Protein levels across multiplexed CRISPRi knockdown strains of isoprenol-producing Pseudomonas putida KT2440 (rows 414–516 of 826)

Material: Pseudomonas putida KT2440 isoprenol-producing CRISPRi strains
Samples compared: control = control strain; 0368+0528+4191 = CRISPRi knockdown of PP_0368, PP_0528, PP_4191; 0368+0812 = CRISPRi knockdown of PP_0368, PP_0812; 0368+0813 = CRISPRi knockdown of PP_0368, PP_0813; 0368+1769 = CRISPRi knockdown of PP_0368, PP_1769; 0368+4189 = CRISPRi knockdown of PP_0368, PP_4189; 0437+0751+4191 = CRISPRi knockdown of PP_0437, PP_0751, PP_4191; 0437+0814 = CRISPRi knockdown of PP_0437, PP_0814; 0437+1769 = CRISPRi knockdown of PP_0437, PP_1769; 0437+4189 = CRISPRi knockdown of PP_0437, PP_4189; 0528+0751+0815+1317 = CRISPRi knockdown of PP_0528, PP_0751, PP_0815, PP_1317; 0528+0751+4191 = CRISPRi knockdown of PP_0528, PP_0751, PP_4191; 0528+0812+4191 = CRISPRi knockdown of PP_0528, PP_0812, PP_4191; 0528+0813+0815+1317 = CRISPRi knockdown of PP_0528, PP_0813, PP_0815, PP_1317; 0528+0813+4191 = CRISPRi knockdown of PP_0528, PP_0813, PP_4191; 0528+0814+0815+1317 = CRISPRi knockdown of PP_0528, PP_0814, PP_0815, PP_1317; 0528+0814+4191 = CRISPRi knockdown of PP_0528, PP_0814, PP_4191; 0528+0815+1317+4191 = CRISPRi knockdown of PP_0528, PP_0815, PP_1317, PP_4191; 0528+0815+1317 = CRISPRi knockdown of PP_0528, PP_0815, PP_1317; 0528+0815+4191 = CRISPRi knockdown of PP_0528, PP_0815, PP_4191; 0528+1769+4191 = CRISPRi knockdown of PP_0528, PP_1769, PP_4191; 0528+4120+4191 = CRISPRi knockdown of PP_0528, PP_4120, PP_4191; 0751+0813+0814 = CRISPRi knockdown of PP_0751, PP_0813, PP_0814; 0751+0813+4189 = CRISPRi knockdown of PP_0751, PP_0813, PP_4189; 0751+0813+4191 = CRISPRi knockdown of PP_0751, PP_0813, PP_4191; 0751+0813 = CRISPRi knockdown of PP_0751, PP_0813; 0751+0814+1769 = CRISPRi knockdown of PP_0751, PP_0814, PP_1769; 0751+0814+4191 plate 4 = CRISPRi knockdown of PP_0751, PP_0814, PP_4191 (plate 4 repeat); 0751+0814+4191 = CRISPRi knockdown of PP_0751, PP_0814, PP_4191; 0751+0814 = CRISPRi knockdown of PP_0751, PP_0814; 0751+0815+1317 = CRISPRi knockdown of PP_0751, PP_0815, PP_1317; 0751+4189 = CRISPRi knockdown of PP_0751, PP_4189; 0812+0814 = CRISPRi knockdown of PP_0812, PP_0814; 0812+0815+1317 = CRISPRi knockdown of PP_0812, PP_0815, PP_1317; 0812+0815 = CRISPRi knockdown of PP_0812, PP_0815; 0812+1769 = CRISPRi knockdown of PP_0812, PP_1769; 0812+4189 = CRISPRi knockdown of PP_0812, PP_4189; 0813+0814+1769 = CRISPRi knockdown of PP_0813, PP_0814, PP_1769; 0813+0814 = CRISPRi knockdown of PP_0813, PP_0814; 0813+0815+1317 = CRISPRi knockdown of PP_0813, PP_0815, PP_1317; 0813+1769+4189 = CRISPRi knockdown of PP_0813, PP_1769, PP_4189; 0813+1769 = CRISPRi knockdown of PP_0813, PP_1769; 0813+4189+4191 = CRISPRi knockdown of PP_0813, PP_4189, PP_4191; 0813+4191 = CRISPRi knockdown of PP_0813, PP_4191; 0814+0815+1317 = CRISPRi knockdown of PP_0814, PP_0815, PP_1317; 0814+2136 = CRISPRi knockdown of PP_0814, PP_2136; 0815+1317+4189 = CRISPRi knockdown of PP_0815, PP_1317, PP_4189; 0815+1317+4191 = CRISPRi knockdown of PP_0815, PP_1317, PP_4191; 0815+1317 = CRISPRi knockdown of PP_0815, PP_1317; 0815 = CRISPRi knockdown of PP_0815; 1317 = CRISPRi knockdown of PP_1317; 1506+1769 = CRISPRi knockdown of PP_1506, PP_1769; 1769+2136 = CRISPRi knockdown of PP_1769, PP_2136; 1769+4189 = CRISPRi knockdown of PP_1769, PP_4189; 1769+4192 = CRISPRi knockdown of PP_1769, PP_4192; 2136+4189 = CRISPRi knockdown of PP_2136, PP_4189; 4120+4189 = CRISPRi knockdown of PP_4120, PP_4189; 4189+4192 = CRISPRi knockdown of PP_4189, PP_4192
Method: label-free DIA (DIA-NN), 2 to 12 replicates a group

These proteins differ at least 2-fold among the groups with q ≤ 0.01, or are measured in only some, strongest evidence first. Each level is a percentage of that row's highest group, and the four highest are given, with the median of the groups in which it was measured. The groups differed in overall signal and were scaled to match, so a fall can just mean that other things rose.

PP_0773 (OmpA family protein) [Q88PS5]: 0751+4189 (100), 0751+0813+0814 (94), 0437+4189 (93), 0437+0751+4191 (92), median of 58 (65); rmlC (dTDP-4-dehydrorhamnose 3,5-epimerase) [Q88LZ4]: 1769+4189 (100), 0368+0813 (89), 0751+0814+1769 (85), 0813+1769+4189 (85), median of 52 (24); pgl (6-phosphogluconolactonase) [Q88P30]: 0815+1317 (100), 0528+1769+4191 (99), 0528+0815+1317 (99), 1506+1769 (98), median of 58 (76); rpsP (Small ribosomal subunit protein bS16) [Q88MV6]: 0813+1769+4189 (100), 2136+4189 (89), control (88), 1317 (85), median of 58 (60); PP_2080 (NAD-specific glutamate dehydrogenase) [Q88L55]: 1506+1769 (100), 1769+4192 (82), 0528+1769+4191 (80), 0528+4120+4191 (79), median of 58 (60); PP_5267 (Cytochrome c5) [Q88CB4]: 0813+0814+1769 (100), 0528+0814+4191 (95), 0751+0813+4189 (92), 0751+0814 (91), median of 58 (72); anmK (Anhydro-N-acetylmuramic acid kinase) [Q88QQ4]: 0815 (100), 0815+1317 (81), 0528+0814+0815+1317 (77), 0813+0814 (75), median of 57 (23); katA (Catalase) [Q88QK9]: 0751+0813+0814 (100), 0751+0814 (72), 0812+0815+1317 (53), 0813+0814+1769 (51), median of 58 (23); fliC (Flagellin) [Q88ES5]: 0751+0813+4189 (100), 0751+0813+0814 (95), 0815+1317+4191 (90), 0751+0814 (80), median of 58 (54); cynT (Carbonic anhydrase) [Q88RM9]: 2136+4189 (100), control (74), 1769+4192 (73), 0751+0813+4189 (73), median of 58 (54); PP_4983 (Flavin-containing monamine oxidase family protein) [Q88D45]: 0751+0814+1769 (100), 0815+1317+4189 (80), 0751+0813+4191 (78), 2136+4189 (68), median of 56 (41); PP_5209 (Flagellar protein FliL) [Q88CH2]: 0812+4189 (100), 0815+1317 (96), 0751+0813+4191 (90), 0814+0815+1317 (66), median of 8 (22); dppA (Dipeptide ABC transporter, periplasmic dipeptide-binding protein) [Q88PG8]: 0528+0751+0815+1317 (100), 0812+0815+1317 (97), 0815+1317 (89), 0814+0815+1317 (82), median of 48 (24); PP_2599 (Chemotaxis sensory transducer family protein) [Q88JQ0]: 0528+0815+1317 (100), 0815+1317 (99), 0437+0814 (57), 0812+0815 (45), median of 55 (22); PP_1488 (Methyl-accepting chemotaxis transducer) [Q88MT0]: 0815+1317 (100), 0437+0814 (94), 0815 (88), 0528+0814+0815+1317 (82), median of 58 (53); PP_4940 (Glycosyltransferase) [Q88D87]: 0815+1317+4189 (100), 0812+0815+1317 (61), 0812+4189 (56), 0751+0814+1769 (54), median of 54 (29); ubiE (Ubiquinone/menaquinone biosynthesis C-methyltransferase UbiE) [Q88D17]: 0751+0813+0814 (100), 0813+4189+4191 (88), 0813+0814 (87), 0751+0814 (86), median of 58 (64); sthA (Soluble pyridine nucleotide transhydrogenase) [Q88KY8]: 0812+0815 (100), 0751+0814 (88), 0368+1769 (86), 0813+1769+4189 (82), median of 58 (63); PP_1017 (Sugar ABC transporter, permease protein) [Q88P36]: 0528+1769+4191 (100), 0528+0815+1317 (83), 1769+2136 (81), 0813+1769+4189 (77), median of 57 (39).
prs (Ribose-phosphate pyrophosphokinase) [Q88PX6]: 2136+4189 (100), 0751+0814+1769 (98), 0368+0528+4191 (96), 0813+1769+4189 (92), median of 58 (72); ureE (Urease accessory protein UreE) [Q88J03]: 0751+0813+4189 (100), 0751+0813+0814 (78), 0815+1317+4191 (70), 0815 (66), median of 58 (37); PP_5157 (Conserved domain protein) [Q88CM3]: 0528+1769+4191 (100), 0528+0815+1317 (81), 0812+0815+1317 (73), 0368+0812 (72), median of 53 (39); PP_1752 (Polyphosphate kinase-2-related domain-containing protein) [Q88M23]: 0528+0815+4191 (100), 0815 (99), 0437+0814 (98), 0528+1769+4191 (92), median of 58 (62); pprA (Alginate biosynthesis protein PprA) [Q88RE6]: 0528+0815+4191 (100), 0815 (99), 0528+0813+0815+1317 (94), 0812+0815+1317 (93), median of 58 (64); PP_5196 (Iron ABC transporter, periplasmic iron-binding protein, putative) [Q88CI5]: 0813+0814 (100), 0368+0812 (92), 0528+1769+4191 (86), 0814+2136 (81), median of 47 (37); PP_1146 (Lipoprotein) [Q88NQ9]: 1769+4189 (100), 4120+4189 (94), 1769+2136 (91), 0437+1769 (88), median of 58 (54); PP_4748 (Amino acid ABC transporter, periplasmic amino acid-binding protein) [Q88DS5]: 0437+4189 (100), 0528+0814+4191 (89), 0751+0813+4191 (80), 0528+0812+4191 (79), median of 57 (47); ppiA (Peptidyl-prolyl cis-trans isomerase) [Q88EC5]: 0812+0815+1317 (100), 0812+0815 (99), 0815+1317 (91), 0437+0814 (85), median of 58 (48); PP_5118 (Thiosulfate sulfurtransferase, putative) [Q88CR2]: 0528+0812+4191 (100), 0528+0814+0815+1317 (98), 0528+0814+4191 (93), 0813+4191 (93), median of 58 (67); PP_5165 (Lipoprotein, putative) [Q88CL5]: 0751+4189 (100), 2136+4189 (83), 0813+1769+4189 (83), 0751+0813+0814 (74), median of 58 (48); PP_3612 (TonB-dependent receptor, putative) [Q88GV5]: 0528+0815+4191 (100), 0528+4120+4191 (91), 0813+4189+4191 (30), 0528+0751+0815+1317 (28), median of 19 (17); PP_3806 (Hydrolase, isochorismatase family) [Q88GB8]: 0751+0813+0814 (100), 0751+0813 (68), 0368+0812 (59), 0751+0814+1769 (59), median of 58 (35); PP_4245 (Siderophore biosynthesis protein, putative) [Q88F54]: 0528+4120+4191 (100), 0814+0815+1317 (88), 0813+0814+1769 (85), 0368+0812 (82), median of 19 (57); PP_1060 (Glutamate synthase, large subunit, putative) [Q88NZ3]: 0437+0814 (100), 0815+1317 (97), 1506+1769 (92), 0812+0815 (87), median of 54 (37); PP_5113 (Predicted Zn-dependent peptidases) [Q88CR7]: 0813+4189+4191 (100), 0815 (78), 0813+0815+1317 (70), 0528+0813+4191 (69), median of 58 (31); eno (Enolase) [Q88MF9]: 0368+0813 (100), 0368+0812 (97), 0751+0814 (96), 0751+0813 (93), median of 58 (70); PP_2666 (Rhodanese domain-containing protein) [Q88JI3]: 0528+1769+4191 (100), 1769+2136 (88), control (77), 1769+4189 (74), median of 30 (27); PP_2447 (Peptidase C39 family protein) [Q88K45]: 0815 (100), 0437+0814 (89), 0814+0815+1317 (79), 0528+1769+4191 (78), median of 47 (46).
PP_2488 (Succinic-semialdehyde dehydrogenase, putative) [Q88K05]: 0528+1769+4191 (100), 0815 (94), 0815+1317 (91), 0437+0814 (87), median of 58 (54); thiI (tRNA sulfurtransferase) [Q88CY4]: 1769+2136 (100), 0813+1769+4189 (99), 0368+0813 (93), 1769+4189 (87), median of 58 (54); PP_1131 (Outer membrane lipoprotein, putative) [Q88NS3]: 0751+4189 (100), 0751+0813+4189 (97), 0751+0813+0814 (86), 0751+0813+4191 (86), median of 58 (60); rplY (Large ribosomal subunit protein bL25) [Q88PX7]: 0813+1769+4189 (100), 1317 (93), 0815+1317+4191 (88), 1769+4189 (88), median of 58 (67); PP_5156 (DUF4399 domain-containing protein) [Q88CM4]: 0815+1317 (100), 0437+0814 (92), 0815 (87), 0812+0815 (86), median of 58 (51); rplQ (Large ribosomal subunit protein bL17) [Q88QL0]: 0813+1769+4189 (100), 0812+0814 (85), 0751+0813+0814 (83), 1317 (72), median of 58 (49); PP_3707 (DUF6602 domain-containing protein) [Q88GL4]: 0814+2136 (100), 0528+1769+4191 (92), 0751+0814+1769 (89), 0751+0814 (88), median of 58 (55); ppk (Polyphosphate kinase) [Q88CG4]: 0368+0528+4191 (100), 0815+1317+4191 (98), 0751+0813+0814 (98), 0813+1769 (98), median of 58 (71); flgL (Flagellar hook-associated protein FlgL) [Q88ES3]: 0528+0751+0815+1317 (100), 0751+0814+4191 (92), 0751+4189 (88), 0368+4189 (81), median of 58 (52); PP_3765 (Transcriptional regulator MvaT, P16 subunit, putative) [Q88GF9]: 0368+0528+4191 (100), 0813+4191 (98), 0812+0815+1317 (97), 0528+0813+4191 (97), median of 58 (72); PP_4834 (SPFH domain/Band 7 family protein) [Q88DJ1]: 0813+0814+1769 (100), 0813+4189+4191 (99), 0813+0814 (97), 0812+0814 (94), median of 57 (61); opgH (Glucans biosynthesis glucosyltransferase H) [Q88D04]: 0528+0814+4191 (100), 2136+4189 (89), 0528+0812+4191 (89), 0437+0751+4191 (89), median of 58 (59); PP_1756 (DUF2059 domain-containing protein) [Q88M19]: 0815 (100), 0815+1317+4191 (97), 0751+0813+0814 (97), 0751+0813+4191 (89), median of 58 (71); PP_5183 (Glutamine synthetase, putative) [Q88CJ7]: 1769+2136 (100), 0528+0815+1317+4191 (76), 1506+1769 (73), 1317 (67), median of 58 (45); PP_4616 (YebG family protein) [Q88E52]: control (100), 0368+4189 (97), 0815+1317+4191 (95), 0814+2136 (95), median of 58 (75); PP_1262 (Transcriptional regulator, LysR family) [Q88NF0]: 0812+0815 (100), 0751+0813 (82), 0437+4189 (81), 0437+1769 (66), median of 58 (25); PP_1872 (Aminotransferase, class I) [Q88LQ7]: 0368+0813 (100), 0528+0815+1317 (93), 0368+0812 (93), 0528+4120+4191 (92), median of 58 (30); osmC (Osmotically inducible protein OsmC) [Q88RP0]: 0751+0814+4191 plate 4 (100), 4189+4192 (88), 0368+0528+4191 (83), 0437+0751+4191 (67), median of 48 (36); PP_3099 (Uricase/urate oxidase) [Q88IA0]: 2136+4189 (100), 1506+1769 (95), 0368+0528+4191 (93), 0751+4189 (89), median of 58 (61).
PP_2144 (Transcriptional regulator, TetR family) [Q88KZ5]: 0368+0813 (100), 1769+2136 (98), 0368+0812 (88), 2136+4189 (87), median of 58 (33); potF-2 (Putrescine ABC transporter, periplasmic putrescine-binding protein) [Q88CJ9]: 0437+0814 (100), 0815 (100), 2136+4189 (98), 0528+0813+0815+1317 (96), median of 58 (72); ureC (Urease subunit alpha) [Q88J04]: 0815+1317 (100), 0815 (98), 0528+0813+0815+1317 (82), 0813+0814 (82), median of 58 (30); iscU (Iron-sulfur cluster assembly scaffold protein IscU) [Q88PK7]: 0751+0813+0814 (100), 0813+1769+4189 (100), control (77), 2136+4189 (76), median of 58 (54); PP_4316 (D-isomer specific 2-hydroxyacid dehydrogenase family protein) [Q88EY4]: 0751+0813+0814 (100), 0528+0751+4191 (71), 1506+1769 (68), 1769+4189 (53), median of 57 (31); PP_3383 (Gluconate dehydrogenase, putative) [Q88HH5]: 0815 (100), 0813+1769+4189 (85), 0815+1317 (82), 0812+0815 (80), median of 58 (60); iscS (Cysteine desulfurase IscS) [Q88PK8]: 0813+1769+4189 (100), 1769+2136 (83), 1506+1769 (75), 0813+1769 (73), median of 58 (55); PP_4576 (Allophanate hydrolase subunit) [Q88E90]: 0528+0814+0815+1317 (100), 0437+0814 (79), 0813+4189+4191 (72), 2136+4189 (59), median of 58 (19); PP_5341 (ABC transporter, periplasmic polyamine-binding protein, putative) [Q88C42]: 0437+4189 (100), 0751+0813 (84), 0815+1317 (76), 0813+1769+4189 (75), median of 49 (36); est (Esterase) [Q88FR2]: 0815 (100), 0528+0751+4191 (93), 0528+1769+4191 (92), 0528+0812+4191 (88), median of 46 (40); hsdR (Type I restriction-modification system, R subunit) [Q88DS9]: 0368+0812 (100), 0815+1317 (86), 0528+0813+0815+1317 (82), 0815 (80), median of 58 (40); uvrB (UvrABC system protein B) [Q88LF9]: 0528+1769+4191 (100), 0812+0815+1317 (96), 0814+0815+1317 (94), 0528+0814+0815+1317 (85), median of 58 (40); PP_2206 (Peptidase, U32 family) [Q88KT3]: 0751+0813+0814 (100), 0813+0814+1769 (96), 0751+0814+1769 (45), 0813+1769 (38), median of 16 (22); PP_5353 (Tim44-like domain-containing protein) [Q88C30]: 0751+0813+4189 (100), 0751+0814 (97), 0751+4189 (84), 0813+0814+1769 (79), median of 58 (53); ftsE (Cell division ABC transporter, ATP-binding protein FtsE) [Q88CS0]: 0528+0812+4191 (100), 0528+0815+4191 (100), 0528+0814+4191 (94), 0751+0815+1317 (93), median of 48 (32); PP_1518 (DUF4197 domain-containing protein) [Q88MQ2]: 0437+0814 (100), 0815 (94), 0528+0815+1317 (93), 0813+0814+1769 (91), median of 58 (69); PP_2907 (DNA-binding response regulator) [Q88IU2]: 2136+4189 (100), 0528+0812+4191 (96), 0528+0813+4191 (95), 0528+0751+0815+1317 (89), median of 58 (40); PP_2053 (DUF3144 domain-containing protein) [Q88L82]: 0751+0813+0814 (100), 0815 (92), 0528+0751+4191 (90), 0368+0528+4191 (87), median of 58 (37); PP_0491 (Formate dehydrogenase, cytochrome b556 subunit) [Q88QK0]: 0528+0814+4191 (100), 0528+0812+4191 (94), 0528+0751+4191 (90), 0815+1317 (84), median of 43 (57).
pcaC (4-carboxymuconolactone decarboxylase) [Q88N35]: 0368+1769 (100), 0528+0815+4191 (87), 0812+0815 (86), 0751+0813 (85), median of 42 (45); fleN (Site-determining protein) [Q88EW0]: 0528+4120+4191 (100), 0815 (93), 0437+0814 (88), 0528+1769+4191 (86), median of 58 (50); PP_1901 (UPF0434 protein PP_1901) [Q88LM8]: 0751+0814 (100), 0813+0814+1769 (93), 0814+0815+1317 (83), 0813+4189+4191 (80), median of 58 (53); PP_1056 (Iron-chelator utilization protein, putative) [Q88NZ7]: 0813+0814+1769 (100), 0813+0814 (89), 0813+4189+4191 (88), 0814+2136 (87), median of 58 (48); PP_1210 (DNA-binding stress protein, putative) [Q88NJ7]: 0437+1769 (100), 0528+0815+4191 (98), 0815+1317 (96), 0815 (95), median of 58 (73); rpsF (Small ribosomal subunit protein bS6) [Q88DE8]: 2136+4189 (100), 4120+4189 (99), 0813+1769+4189 (97), 1769+2136 (89), median of 58 (66); PP_5105 (Sulfur carrier protein ThiS) [Q88CS5]: 1769+4189 (100), 2136+4189 (95), 0368+0528+4191 (91), 1317 (87), median of 38 (69); PP_5309 (Transcriptional regulator, LysR family) [Q88C74]: 0815+1317 (100), 0437+0751+4191 (99), 0437+0814 (97), 0437+4189 (90), median of 57 (63); PP_3563 (SCP domain-containing protein) [Q88H02]: 0815 (100), 0815+1317+4189 (99), 0437+0751+4191 (93), 0815+1317 (90), median of 57 (53); PP_1720 (Alcohol dehydrogenase, zinc-containing) [Q88M54]: 0815 (100), 0812+0815 (95), 0368+0813 (94), 0528+1769+4191 (91), median of 58 (48); PP_4305 (Periplasmic thiosulfate-binding protein) [Q88EZ5]: 0528+0814+0815+1317 (100), 0813+4189+4191 (96), 0814+2136 (90), 0528+0813+0815+1317 (84), median of 58 (63); PP_1373 (Low-affinity inorganic phosphate transporter) [Q88N43]: 0813+1769 (100), 0814+2136 (96), 0813+1769+4189 (86), 0751+0813+4189 (83), median of 57 (33); PP_5206 (Membrane fusion protein) [Q88CH5]: 0528+0815+1317+4191 (100), 0528+0815+1317 (90), 0528+0751+0815+1317 (83), 0815 (79), median of 58 (56); PP_5340 (Acetylpolyamine aminohydrolase) [Q88C43]: 0813+1769+4189 (100), 0815 (88), 0437+4189 (83), 0368+1769 (79), median of 24 (43); pcaI (3-oxoadipate CoA-transferase, subunit A) [Q88FX5]: 0751+0813+0814 (100), 1769+4189 (18), 0437+0814 (14), 0528+0815+4191 (13), median of 15 (9); bfr (Ferroxidase) [Q88NX1]: 0528+4120+4191 (100), 0815 (98), 0437+0814 (83), 0528+1769+4191 (80), median of 58 (48); bioF (8-amino-7-oxononanoate synthase) [Q88QX1]: 0437+0814 (100), 0812+0815 (60), 0437+4189 (49), 0751+0813 (17), median of 5 (49); PP_0140 (Mce/MlaD domain-containing protein) [Q88RI9]: 0815+1317 (100), 0528+0815+1317 (93), 0815 (88), 0528+0751+0815+1317 (84), median of 55 (48); cheY (Chemotaxis protein CheY) [Q88EW2]: 0368+0813 (100), 0528+1769+4191 (91), 0528+0815+1317+4191 (71), 1769+2136 (69), median of 57 (34).
acdA (Acyl-CoA dehydrogenase) [Q88H69]: 1506+1769 (100), 0528+4120+4191 (98), 0437+1769 (93), 1769+2136 (89), median of 58 (48); pvdE (Pyoverdine ABC export system, permease/ATP-binding protein) [Q88F82]: 0813+0814+1769 (100), 0528+4120+4191 (97), 0814+0815+1317 (54), 0528+0813+0815+1317 (39), median of 6 (39); PP_3757 (Response regulator) [Q88GG7]: 0751+0814+4191 (100), 0368+0812 (88), 0528+0751+0815+1317 (87), 0528+0815+1317 (84), median of 53 (60); rbfA (Ribosome-binding factor A) [Q88DV8]: 0751+0813+0814 (100), 0813+1769+4189 (85), 0751+0814 (77), 0751+0813+4189 (71), median of 58 (45); ilvD (Dihydroxy-acid dehydratase) [Q88CQ2]: 0368+0813 (100), 0368+4189 (99), 1769+2136 (93), 4120+4189 (93), median of 58 (76); PP_4787 (PhoH family protein) [Q88DN7]: 0751+0813+4189 (100), 0751+0814+1769 (94), 0813+1769+4189 (88), 0368+0528+4191 (82), median of 58 (57); PP_5084 (Penicillin-binding protein) [Q88CU6]: 0751+0813+4189 (100), 0751+0813+0814 (87), 0751+0813+4191 (83), 0368+0528+4191 (82), median of 58 (50); PP_0614 (N-carbamoyl-beta-alanine amidohydrolase, putative) [Q88Q81]: 0368+1769 (100), 0814+0815+1317 (96), 0815+1317 (82), 0812+0814 (79), median of 37 (34).